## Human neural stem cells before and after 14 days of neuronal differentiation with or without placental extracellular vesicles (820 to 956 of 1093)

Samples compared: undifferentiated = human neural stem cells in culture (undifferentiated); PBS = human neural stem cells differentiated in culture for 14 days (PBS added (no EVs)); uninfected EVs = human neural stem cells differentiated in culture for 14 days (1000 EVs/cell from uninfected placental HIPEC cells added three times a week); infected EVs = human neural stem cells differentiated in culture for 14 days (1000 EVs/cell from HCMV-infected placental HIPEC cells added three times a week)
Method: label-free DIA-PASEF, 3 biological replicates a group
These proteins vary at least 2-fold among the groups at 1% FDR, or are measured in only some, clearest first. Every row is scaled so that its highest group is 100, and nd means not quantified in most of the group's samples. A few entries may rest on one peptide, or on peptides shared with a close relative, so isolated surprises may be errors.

Neuroguidin (NGDN): undifferentiated = 100, PBS = 49, uninfected EVs = 49, infected EVs = 46; Hippocalcin-like protein 1 (HPCAL1): undifferentiated = 47, PBS = 92, uninfected EVs = 94, infected EVs = 100; Acid-sensing ion channel 1 (ASIC1): undifferentiated = 38, PBS = 100, uninfected EVs = 92, infected EVs = 95; Charged multivesicular body protein 6 (CHMP6): undifferentiated = 48, PBS = 99, uninfected EVs = 91, infected EVs = 100; Stonin-1 (STON1): undifferentiated = 100, PBS = 47, uninfected EVs = 54, infected EVs = 54; Alpha-enolase (ENO1): undifferentiated = 100, PBS = 49, uninfected EVs = 57, infected EVs = 57; Glutamate receptor 4 (GRIA4): undifferentiated = 46, PBS = 94, uninfected EVs = 91, infected EVs = 100; Serine/threonine-protein phosphatase 2B catalytic subunit gamma isoform (PPP3CC): undifferentiated = 46, PBS = 82, uninfected EVs = 93, infected EVs = 100; Pumilio homolog 3 (PUM3): undifferentiated = 100, PBS = 48, uninfected EVs = 50, infected EVs = 52; Neutral amino acid transporter B(0) (SLC1A5): undifferentiated = 100, PBS = 51, uninfected EVs = 50, infected EVs = 49; Guanylate cyclase soluble subunit beta-1 (GUCY1B1): undifferentiated = 43, PBS = 100, uninfected EVs = 86, infected EVs = 87; Receptor-type tyrosine-protein phosphatase eta (PTPRJ): undifferentiated = 40, PBS = 100, uninfected EVs = 93, infected EVs = 97; Transmembrane and coiled-coil domains protein 1 (TMCC1): undifferentiated = 42, PBS = 100, uninfected EVs = 85, infected EVs = 84; Ubiquitin-conjugating enzyme E2 C (UBE2C): undifferentiated = 100, PBS = 44, uninfected EVs = 45, infected EVs = 46; 60S ribosome subunit biogenesis protein NIP7 homolog (NIP7): undifferentiated = 100, PBS = 49, uninfected EVs = 43, infected EVs = 44; Charged multivesicular body protein 1b (CHMP1B): undifferentiated = 48, PBS = 98, uninfected EVs = 95, infected EVs = 100; Protein S100-A13 (S100A13): undifferentiated = 100, PBS = 41, uninfected EVs = 49, infected EVs = 53; CTD small phosphatase-like protein 2 (CTDSPL2): undifferentiated = 100, PBS = 52, uninfected EVs = 51, infected EVs = 49; Zinc finger ZZ-type and EF-hand domain-containing protein 1 (ZZEF1): undifferentiated = 42, PBS = 93, uninfected EVs = 87, infected EVs = 100; Large ribosomal subunit protein uL23 (RPL23A): undifferentiated = 100, PBS = 50, uninfected EVs = 49, infected EVs = 64.
Protein AATF (AATF): undifferentiated = 100, PBS = 46, uninfected EVs = 47, infected EVs = 45; E3 ubiquitin-protein ligase RAD18 (RAD18): undifferentiated = 100, PBS = 39, uninfected EVs = 43, infected EVs = 34; Receptor-type tyrosine-protein phosphatase gamma (PTPRG): undifferentiated = 45, PBS = 100, uninfected EVs = 92, infected EVs = 87; bMERB domain-containing protein 1 (BMERB1): undifferentiated = 44, PBS = 96, uninfected EVs = 92, infected EVs = 100; Arf-GAP with Rho-GAP domain, ANK repeat and PH domain-containing protein 3 (ARAP3): undifferentiated = 100, PBS = nd, uninfected EVs = nd, infected EVs = 37; Chromatin assembly factor 1 subunit A (CHAF1A): undifferentiated = 100, PBS = 47, uninfected EVs = 50, infected EVs = 52; Tyrosine-protein kinase Yes (YES1): undifferentiated = 46, PBS = 94, uninfected EVs = 99, infected EVs = 100; Histone H1.4 (H1-4/H1-3/H1-2): undifferentiated = 100, PBS = 30, uninfected EVs = 28, infected EVs = 40; Hepatoma-derived growth factor-related protein 3 (HDGFL3): undifferentiated = 49, PBS = 100, uninfected EVs = 87, infected EVs = 85; Beta-centractin (ACTR1B): undifferentiated = 44, PBS = 92, uninfected EVs = 77, infected EVs = 100; Inner centromere protein (INCENP): undifferentiated = 100, PBS = 53, uninfected EVs = 53, infected EVs = 42; Protein lin-28 homolog A (LIN28A): undifferentiated = 100, PBS = 45, uninfected EVs = 42, infected EVs = 45; Borealin (CDCA8): undifferentiated = 100, PBS = 44, uninfected EVs = 53, infected EVs = 49; Amyloid-beta A4 precursor protein-binding family A member 1 (APBA1): undifferentiated = 49, PBS = 100, uninfected EVs = 98, infected EVs = 94; Ras GTPase-activating-like protein IQGAP3 (IQGAP3): undifferentiated = 100, PBS = 46, uninfected EVs = 48, infected EVs = 43; Phosphatidylinositol 4-phosphate 5-kinase type-1 gamma (PIP5K1C): undifferentiated = 50, PBS = 100, uninfected EVs = 88, infected EVs = 89; Bis(5'-adenosyl)-triphosphatase ENPP4 (ENPP4): undifferentiated = 35, PBS = 96, uninfected EVs = 75, infected EVs = 100; Large ribosomal subunit protein eL6 (RPL6): undifferentiated = 100, PBS = 46, uninfected EVs = 44, infected EVs = 49; Pre-mRNA-splicing factor ISY1 homolog (ISY1): undifferentiated = 100, PBS = 46, uninfected EVs = 53, infected EVs = 53; CMP-sialic acid transporter (SLC35A1): undifferentiated = 35, PBS = 100, uninfected EVs = 69, infected EVs = 64.
Phosphatidylinositol 5-phosphate 4-kinase type-2 alpha (PIP4K2A): undifferentiated = 48, PBS = 91, uninfected EVs = 100, infected EVs = 93; Centrosomal protein of 76 kDa (CEP76): undifferentiated = 26, PBS = 73, uninfected EVs = 100, infected EVs = 63; Deoxynucleoside triphosphate triphosphohydrolase SAMHD1 (SAMHD1): undifferentiated = 50, PBS = 92, uninfected EVs = 100, infected EVs = 100; Thrombospondin type-1 domain-containing protein 7A (THSD7A): undifferentiated = 37, PBS = 100, uninfected EVs = 89, infected EVs = 86; WD repeat-containing protein 81 (WDR81): undifferentiated = 42, PBS = 98, uninfected EVs = 100, infected EVs = 98; Segment polarity protein dishevelled homolog DVL-1 (DVL1/DVL1P1): undifferentiated = 46, PBS = 81, uninfected EVs = 99, infected EVs = 100; Adaptin ear-binding coat-associated protein 2 (NECAP2): undifferentiated = 100, PBS = 54, uninfected EVs = 52, infected EVs = 43; Mucosa-associated lymphoid tissue lymphoma translocation protein 1 (MALT1): undifferentiated = 100, PBS = 54, uninfected EVs = 52, infected EVs = 50; FXYD domain-containing ion transport regulator 6 (FXYD6): undifferentiated = 36, PBS = 100, uninfected EVs = 96, infected EVs = 76; Ankyrin repeat domain-containing protein SOWAHC (SOWAHC): undifferentiated = 100, PBS = 48, uninfected EVs = 42, infected EVs = 43; Bridge-like lipid transfer protein family member 1 (BLTP1): undifferentiated = 30, PBS = 97, uninfected EVs = 73, infected EVs = 100; Dehydrogenase/reductase SDR family member 11 (DHRS11): undifferentiated = 46, PBS = 82, uninfected EVs = 100, infected EVs = 96; Tetratricopeptide repeat protein 9A (TTC9): undifferentiated = 31, PBS = 100, uninfected EVs = 81, infected EVs = 86; Paxillin (PXN): undifferentiated = 100, PBS = 42, uninfected EVs = 48, infected EVs = 52; Polypeptide N-acetylgalactosaminyltransferase 17 (GALNT17): undifferentiated = 100, PBS = 45, uninfected EVs = 50, infected EVs = 48; Actin-related protein 2/3 complex subunit 1B (ARPC1B): undifferentiated = 100, PBS = 53, uninfected EVs = 55, infected EVs = 47; Nucleoplasmin-3 (NPM3): undifferentiated = 100, PBS = 44, uninfected EVs = 46, infected EVs = 49; Large ribosomal subunit protein uL6 (RPL9): undifferentiated = 100, PBS = 48, uninfected EVs = 54, infected EVs = 56; Protein PIGBOS1 (PIGBOS1): undifferentiated = 49, PBS = 100, uninfected EVs = 100, infected EVs = 99; Arf-GAP with GTPase, ANK repeat and PH domain-containing protein 1 (AGAP1): undifferentiated = 46, PBS = 100, uninfected EVs = 95, infected EVs = 97.
Liprin-alpha-3 (PPFIA3): undifferentiated = 48, PBS = 100, uninfected EVs = 95, infected EVs = 93; Zinc finger protein 536 (ZNF536): undifferentiated = 46, PBS = 99, uninfected EVs = 100, infected EVs = 96; Ubiquitin-conjugating enzyme E2 B (UBE2B): undifferentiated = 100, PBS = nd, uninfected EVs = 49, infected EVs = 44; WD repeat-containing protein 55 (WDR55): undifferentiated = 100, PBS = 42, uninfected EVs = 53, infected EVs = 57; Transcription factor Gibbin (AHDC1): undifferentiated = 36, PBS = 89, uninfected EVs = 100, infected EVs = 69; Large ribosomal subunit protein eL38 (RPL38): undifferentiated = 100, PBS = 51, uninfected EVs = 50, infected EVs = 54; Hippocalcin-like protein 4 (HPCAL4): undifferentiated = 43, PBS = 97, uninfected EVs = 81, infected EVs = 100; Pleckstrin homology-like domain family B member 2 (PHLDB2): undifferentiated = 100, PBS = 44, uninfected EVs = nd, infected EVs = nd; Costars family protein ABRACL (ABRACL): undifferentiated = 100, PBS = 51, uninfected EVs = 44, infected EVs = 35; Protein kinase C gamma type (PRKCG): undifferentiated = 37, PBS = 98, uninfected EVs = 100, infected EVs = 94; Cell cycle checkpoint protein RAD17 (RAD17): undifferentiated = 35, PBS = nd, uninfected EVs = 100, infected EVs = 93; Mitochondrial ribosome and complex I assembly factor AltMIEF1 (MIEF1): undifferentiated = 100, PBS = 56, uninfected EVs = 35, infected EVs = 44; Large ribosomal subunit protein eL36 (RPL36): undifferentiated = 100, PBS = 42, uninfected EVs = 40, infected EVs = 43; CD59 glycoprotein (CD59): undifferentiated = 48, PBS = 100, uninfected EVs = 95, infected EVs = 96; Methylsterol monooxygenase 1 (MSMO1): undifferentiated = 100, PBS = 54, uninfected EVs = 54, infected EVs = 49; Serine/arginine-rich splicing factor 5 (SRSF5): undifferentiated = 100, PBS = 54, uninfected EVs = 50, infected EVs = 50; Large ribosomal subunit protein bL33m (MRPL33): undifferentiated = 100, PBS = 48, uninfected EVs = 43, infected EVs = 48; Dachshund homolog 1 (DACH1): undifferentiated = 47, PBS = 88, uninfected EVs = 100, infected EVs = 98; Neurofilament light polypeptide (NEFL): undifferentiated = 45, PBS = 100, uninfected EVs = 87, infected EVs = 88; Threonylcarbamoyl-AMP synthase (YRDC): undifferentiated = 100, PBS = nd, uninfected EVs = 78, infected EVs = 40.
Kinesin-like protein KIF2C (KIF2C): undifferentiated = 100, PBS = 42, uninfected EVs = 52, infected EVs = 46; Protein TANC1 (TANC1): undifferentiated = 100, PBS = nd, uninfected EVs = 34, infected EVs = nd; Ras-related protein Rab-3B (RAB3B): undifferentiated = 42, PBS = 100, uninfected EVs = 91, infected EVs = 88; G2/mitotic-specific cyclin-B1 (CCNB1): undifferentiated = 100, PBS = 49, uninfected EVs = 46, infected EVs = 57; Tripartite motif-containing protein 5 (TRIM5): undifferentiated = 100, PBS = 56, uninfected EVs = 46, infected EVs = 50; Protein NipSnap homolog 1 (NIPSNAP1): undifferentiated = 49, PBS = 100, uninfected EVs = 94, infected EVs = 88; Fanconi anemia group D2 protein (FANCD2): undifferentiated = 100, PBS = 38, uninfected EVs = 47, infected EVs = 48; Zinc finger homeobox protein 2 (ZFHX2): undifferentiated = 42, PBS = 100, uninfected EVs = 95, infected EVs = 90; cAMP-dependent protein kinase catalytic subunit beta (PRKACB): undifferentiated = 50, PBS = 87, uninfected EVs = 100, infected EVs = 86; E3 ubiquitin-protein ligase RNF170 (RNF170): undifferentiated = 48, PBS = 97, uninfected EVs = 82, infected EVs = 100; Semaphorin-4D (SEMA4D): undifferentiated = 39, PBS = 100, uninfected EVs = 81, infected EVs = 79; DNA ligase 1 (LIG1): undifferentiated = 100, PBS = 51, uninfected EVs = 50, infected EVs = 50; Nuclear factor NF-kappa-B p100 subunit (NFKB2): undifferentiated = 100, PBS = 56, uninfected EVs = 45, infected EVs = 61; Breast cancer anti-estrogen resistance protein 3 (BCAR3): undifferentiated = 100, PBS = 49, uninfected EVs = 53, infected EVs = 39; Broad substrate specificity ATP-binding cassette transporter ABCG2 (ABCG2): undifferentiated = 100, PBS = 46, uninfected EVs = 56, infected EVs = 46; SOSS complex subunit C (INIP): undifferentiated = 100, PBS = 41, uninfected EVs = 42, infected EVs = 44; Activin receptor type-2A (ACVR2A): undifferentiated = 49, PBS = 100, uninfected EVs = 86, infected EVs = 81; ER membrane protein complex subunit 5 (MMGT1): undifferentiated = 100, PBS = 43, uninfected EVs = 41, infected EVs = 48; NADH-ubiquinone oxidoreductase chain 1 (MT-ND1): undifferentiated = 100, PBS = 58, uninfected EVs = 38, infected EVs = 49; Caspase-7 (CASP7): undifferentiated = 100, PBS = nd, uninfected EVs = 48, infected EVs = 34.
Nucleoside diphosphate kinase B (NME2): undifferentiated = 100, PBS = 51, uninfected EVs = 57, infected EVs = 50; Nexilin (NEXN): undifferentiated = 100, PBS = 40, uninfected EVs = 47, infected EVs = 46; HEAT repeat-containing protein 5B (HEATR5B): undifferentiated = 50, PBS = 100, uninfected EVs = 90, infected EVs = 90; Nucleolar protein 10 (NOL10): undifferentiated = 100, PBS = 50, uninfected EVs = 58, infected EVs = 59; Ubiquitin-conjugating enzyme E2 A (UBE2A): undifferentiated = 100, PBS = 58, uninfected EVs = 59, infected EVs = 48; Elongation factor 1-beta (EEF1B2): undifferentiated = 100, PBS = 52, uninfected EVs = 51, infected EVs = 48; Anaphase-promoting complex subunit 11 (ANAPC11): undifferentiated = 100, PBS = 58, uninfected EVs = 35, infected EVs = 67; Histone RNA hairpin-binding protein (SLBP): undifferentiated = 100, PBS = 55, uninfected EVs = 45, infected EVs = 50; Tropomyosin alpha-1 chain (TPM1): undifferentiated = 100, PBS = 44, uninfected EVs = 49, infected EVs = 51; Integrin alpha-3 (ITGA3): undifferentiated = 100, PBS = 48, uninfected EVs = 49, infected EVs = 49; Stomatin-like protein 1 (STOML1): undifferentiated = 37, PBS = 72, uninfected EVs = nd, infected EVs = 100; HLA class I histocompatibility antigen, A alpha chain (HLA-A): undifferentiated = 100, PBS = 41, uninfected EVs = 53, infected EVs = 47; RNA-binding protein PNO1 (PNO1): undifferentiated = 100, PBS = 48, uninfected EVs = 50, infected EVs = 44; Protein PIMREG (PIMREG): undifferentiated = 100, PBS = 37, uninfected EVs = nd, infected EVs = nd; Disks large-associated protein 5 (DLGAP5): undifferentiated = 100, PBS = 47, uninfected EVs = 55, infected EVs = 54; Annexin A4 (ANXA4): undifferentiated = 100, PBS = 52, uninfected EVs = 35, infected EVs = 54; Anillin (ANLN): undifferentiated = 100, PBS = 39, uninfected EVs = 43, infected EVs = 43; Nucleolar protein 14 (NOP14): undifferentiated = 100, PBS = 63, uninfected EVs = 49, infected EVs = 49; Sodium-coupled neutral amino acid symporter 1 (SLC38A1): undifferentiated = 48, PBS = 92, uninfected EVs = 99, infected EVs = 100; Acyl-coenzyme A thioesterase MBLAC2 (MBLAC2): undifferentiated = 45, PBS = 100, uninfected EVs = 90, infected EVs = 82.
Ferritin light chain (FTL): undifferentiated = 100, PBS = 46, uninfected EVs = 44, infected EVs = 54; Solute carrier family 23 member 2 (SLC23A2): undifferentiated = 47, PBS = 98, uninfected EVs = 100, infected EVs = 82; Nucleolar complex protein 3 homolog (NOC3L): undifferentiated = 100, PBS = 55, uninfected EVs = 49, infected EVs = 44; U3 small nucleolar ribonucleoprotein protein MPP10 (MPHOSPH10): undifferentiated = 100, PBS = 40, uninfected EVs = 53, infected EVs = 54; Prostamide/prostaglandin F synthase (PRXL2B): undifferentiated = 50, PBS = 93, uninfected EVs = 86, infected EVs = 100; Eukaryotic translation initiation factor 4E-binding protein 1 (EIF4EBP1): undifferentiated = 100, PBS = 52, uninfected EVs = 49, infected EVs = 51; Cytochrome b5 type B (CYB5B): undifferentiated = 100, PBS = 47, uninfected EVs = 48, infected EVs = 48; Beta-arrestin-2 (ARRB2): undifferentiated = 50, PBS = 97, uninfected EVs = 100, infected EVs = 100; G-protein-signaling modulator 2 (GPSM2): undifferentiated = 44, PBS = 80, uninfected EVs = 92, infected EVs = 100; Acetyl-coenzyme A synthetase 2-like, mitochondrial (ACSS1): undifferentiated = 45, PBS = 100, uninfected EVs = 94, infected EVs = 91; ATP synthase F(0) complex subunit j, mitochondrial (ATP5MJ): undifferentiated = 40, PBS = 100, uninfected EVs = 90, infected EVs = 75; Transcription factor SOX-2 (SOX2): undifferentiated = 100, PBS = 55, uninfected EVs = 50, infected EVs = 54; Vinexin (SORBS3): undifferentiated = 100, PBS = 44, uninfected EVs = 48, infected EVs = 36; Enoyl-[acyl-carrier-protein] reductase, mitochondrial (MECR): undifferentiated = 100, PBS = 60, uninfected EVs = 47, infected EVs = 56; Serine/threonine-protein kinase Chk1 (CHEK1): undifferentiated = 100, PBS = 48, uninfected EVs = 50, infected EVs = 54; StAR-related lipid transfer protein 4 (STARD4): undifferentiated = 100, PBS = 36, uninfected EVs = 52, infected EVs = 42; Leptin receptor overlapping transcript-like 1 (LEPROTL1): undifferentiated = 41, PBS = 83, uninfected EVs = 100, infected EVs = 98.